Human plasma lipids in the first trimester, at delivery and in umbilical cord blood (negative-mode RPLC-MS)

Plasma from pregnant women in a Michigan mother–infant cohort was sampled in the first trimester and again on admission for labour and delivery, and umbilical cord blood was taken from their newborns at birth. Lipids were profiled by untargeted reversed-phase LC-MS in negative ion mode. Maternal circulating lipids normally rise over pregnancy, while the fetus receives lipids through the placenta, which transfers them selectively.

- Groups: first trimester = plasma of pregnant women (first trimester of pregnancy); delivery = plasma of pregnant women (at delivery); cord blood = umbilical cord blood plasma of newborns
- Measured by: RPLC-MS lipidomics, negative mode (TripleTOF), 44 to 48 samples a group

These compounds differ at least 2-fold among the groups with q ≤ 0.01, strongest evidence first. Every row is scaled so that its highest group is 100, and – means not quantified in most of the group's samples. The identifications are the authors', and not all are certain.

- PE 34:3 — first trimester = 35, delivery = 100, cord blood = 4
- PI 36:2 — first trimester = 65, delivery = 100, cord blood = 6
- PE 34:2 — first trimester = 47, delivery = 100, cord blood = 7
- PE 33:2 — first trimester = 45, delivery = 100, cord blood = 7
- PE 36:2 — first trimester = 65, delivery = 100, cord blood = 9
- PE 36:5 — first trimester = 49, delivery = 100, cord blood = 9
- PE 37:6 — first trimester = 52, delivery = 100, cord blood = 10
- PE 36:3 — first trimester = 58, delivery = 100, cord blood = 10
- PE 36:1 — first trimester = 50, delivery = 100, cord blood = 10
- PE 34:1 — first trimester = 51, delivery = 100, cord blood = 11
- PE 36:6 — first trimester = 52, delivery = 100, cord blood = 12
- Cer 41:1;O2 — first trimester = 75, delivery = 100, cord blood = 13
- PE P-36:2 — first trimester = 94, delivery = 100, cord blood = 13
- PE P-35:2 — first trimester = 100, delivery = 87, cord blood = 13
- PC 33:2 — first trimester = 94, delivery = 100, cord blood = 13
- PI 34:2 — first trimester = 65, delivery = 100, cord blood = 13
- PE 35:2 — first trimester = 59, delivery = 100, cord blood = 13
- PE 40:7 — first trimester = 52, delivery = 100, cord blood = 14
- PE 35:4 — first trimester = 64, delivery = 100, cord blood = 14
- PE P-34:2 — first trimester = 91, delivery = 100, cord blood = 14
- LPC 20:4 — first trimester = 27, delivery = 15, cord blood = 100
- PC 34:2 — first trimester = 71, delivery = 100, cord blood = 15
- PE P-34:4 — first trimester = 81, delivery = 100, cord blood = 15
- PE 38:7 — first trimester = 54, delivery = 100, cord blood = 15
- PE 38:5 — first trimester = 56, delivery = 100, cord blood = 16
- PE P-37:2 — first trimester = 68, delivery = 100, cord blood = 16
- PE P-35:4 — first trimester = 100, delivery = 85, cord blood = 16
- PI 36:1 — first trimester = 78, delivery = 100, cord blood = 14
- PC 32:2 — first trimester = 84, delivery = 100, cord blood = 17
- PC 35:2 — first trimester = 100, delivery = 98, cord blood = 17
- PC P-34:2 — first trimester = 100, delivery = 90, cord blood = 17
- PC 34:3 — first trimester = 77, delivery = 100, cord blood = 18
- PE P-36:5 — first trimester = 100, delivery = 75, cord blood = 18
- PE 34:4 — first trimester = 75, delivery = 100, cord blood = 18
- Cer 40:1;O2 — first trimester = 66, delivery = 100, cord blood = 19
- PE 35:3 — first trimester = 69, delivery = 100, cord blood = 19
- PI 34:1 — first trimester = 58, delivery = 100, cord blood = 19
- PE P-32:2 — first trimester = 97, delivery = 100, cord blood = 19
- PG 36:3 — first trimester = 91, delivery = 100, cord blood = 19
- Cer 39:1;O2 — first trimester = 79, delivery = 100, cord blood = 20
- PE 40:5 — first trimester = 53, delivery = 100, cord blood = 20
- LPC 20:3 — first trimester = 40, delivery = 20, cord blood = 100
- PE P-38:2 — first trimester = 88, delivery = 100, cord blood = 20
- PE 38:2 — first trimester = 64, delivery = 100, cord blood = 20
- PE 32:2 — first trimester = 55, delivery = 100, cord blood = 19
- Cer 41:2;O2 — first trimester = 90, delivery = 100, cord blood = 21
- PG 34:1 — first trimester = 60, delivery = 100, cord blood = 21
- PE 38:1 — first trimester = 66, delivery = 100, cord blood = 22
- PC 30:2 — first trimester = 99, delivery = 100, cord blood = 18
- PE 38:6 — first trimester = 53, delivery = 100, cord blood = 22
- Cer 38:1;O2 — first trimester = 68, delivery = 100, cord blood = 22
- PE 35:1 — first trimester = 80, delivery = 100, cord blood = 23
- PC 32:3 — first trimester = 92, delivery = 100, cord blood = 20
- PE 36:4 — first trimester = 58, delivery = 100, cord blood = 23
- PC 34:4 — first trimester = 100, delivery = 98, cord blood = 23
- SM 41:1 — first trimester = 81, delivery = 100, cord blood = 24
- SM 31:1 — first trimester = 86, delivery = 100, cord blood = 24
- GlcCer 40:1;O2 — first trimester = 77, delivery = 100, cord blood = 24
- PE 40:6 — first trimester = 56, delivery = 100, cord blood = 24
- PC 36:6 — first trimester = 91, delivery = 100, cord blood = 24
- SM 30:1 — first trimester = 100, delivery = 97, cord blood = 25
- PE 37:2 — first trimester = 69, delivery = 100, cord blood = 25
- PS 36:1 — first trimester = 59, delivery = 100, cord blood = 25
- FA 24:3 — first trimester = 26, delivery = 42, cord blood = 100
- PC 33:3 — first trimester = 88, delivery = 100, cord blood = 19
- PE 30:0 — first trimester = 71, delivery = 100, cord blood = 25
- SM 39:1 — first trimester = 90, delivery = 100, cord blood = 26
- Cer 42:0;O3 — first trimester = 100, delivery = 92, cord blood = 27
- LPC 16:1 — first trimester = 31, delivery = 20, cord blood = 100
- PE P-36:3 — first trimester = 100, delivery = 90, cord blood = 28
- FA 22:3 — first trimester = 29, delivery = 53, cord blood = 100
- Cer 43:1;O2 — first trimester = 99, delivery = 100, cord blood = 29
- FA 20:1 — first trimester = 31, delivery = 100, cord blood = 29
- PC P-35:2 — first trimester = 100, delivery = 90, cord blood = 28
- Cer 40:0;O3 — first trimester = 100, delivery = 100, cord blood = 28
- FAHFA 36:1 — first trimester = 20, delivery = 100, cord blood = 25
- PC 35:5 — first trimester = 100, delivery = 79, cord blood = 22
- PC 26:0 — first trimester = 100, delivery = 86, cord blood = 19
- PC 34:5 — first trimester = 100, delivery = 93, cord blood = 21
- LPE 22:6 — first trimester = 41, delivery = 32, cord blood = 100
- LPE 20:4 — first trimester = 50, delivery = 29, cord blood = 100
- SM 36:0 — first trimester = 35, delivery = 54, cord blood = 100
- FAHFA 38:4 — first trimester = 26, delivery = 100, cord blood = 33
- FAHFA 32:1 — first trimester = 17, delivery = 100, cord blood = 29
- PE P-34:3 — first trimester = 100, delivery = 98, cord blood = 30
- FA 18:1 — first trimester = 31, delivery = 100, cord blood = 35
- FA 24:2 — first trimester = 40, delivery = 68, cord blood = 100
- FAHFA 38:6 — first trimester = 31, delivery = 100, cord blood = 27
- LPC 22:6 — first trimester = 54, delivery = 33, cord blood = 100
- FAHFA 36:3 — first trimester = 31, delivery = 100, cord blood = 34
- FAHFA 34:5 — first trimester = 28, delivery = 100, cord blood = 34
- PC P-32:1 — first trimester = 100, delivery = 87, cord blood = 3
- FAHFA 34:4 — first trimester = 23, delivery = 100, cord blood = 30
- LPE 20:3 — first trimester = 62, delivery = 32, cord blood = 100
- FAHFA 32:3 — first trimester = 25, delivery = 100, cord blood = 47
- FA 20:2 — first trimester = 39, delivery = 100, cord blood = 50
- Cer 36:0;O2 — first trimester = 47, delivery = 99, cord blood = 100
- FA 18:2 — first trimester = 38, delivery = 100, cord blood = 38
- PG 36:0 — first trimester = 44, delivery = 42, cord blood = 100
- LPC 18:2 — first trimester = 100, delivery = 40, cord blood = 83
- LPC 22:4 — first trimester = 49, delivery = 31, cord blood = 100
- FAHFA 36:4 — first trimester = 41, delivery = 100, cord blood = 43
- FAHFA 31:0 — first trimester = 32, delivery = 100, cord blood = 54
- LPC 22:5 — first trimester = 74, delivery = 42, cord blood = 100
- FAHFA 32:0 — first trimester = 32, delivery = 100, cord blood = 49
- FAHFA 35:2 — first trimester = 33, delivery = 100, cord blood = 32
- LPC 20:2 — first trimester = 91, delivery = 48, cord blood = 100
- LPE 22:5 — first trimester = 66, delivery = 48, cord blood = 100
- LPC 14:0 — first trimester = 73, delivery = 40, cord blood = 100
- FAHFA 44:11 — first trimester = 45, delivery = 65, cord blood = 100
- LPC 22:0 — first trimester = 100, delivery = 57, cord blood = 49

Many phosphatidylethanolamines, including ether (plasmalogen) species, peak in maternal plasma at delivery and are far lower in cord blood, consistent with the hyperlipidaemia of late pregnancy. Arachidonoyl lysophosphatidylcholine (LPC 20:4) runs the other way and is highest in cord blood, in line with the placenta favouring delivery of arachidonic acid to the fetus in lysophospholipid form. Annotations give summed chain composition only, so the individual fatty acyl chains are not resolved.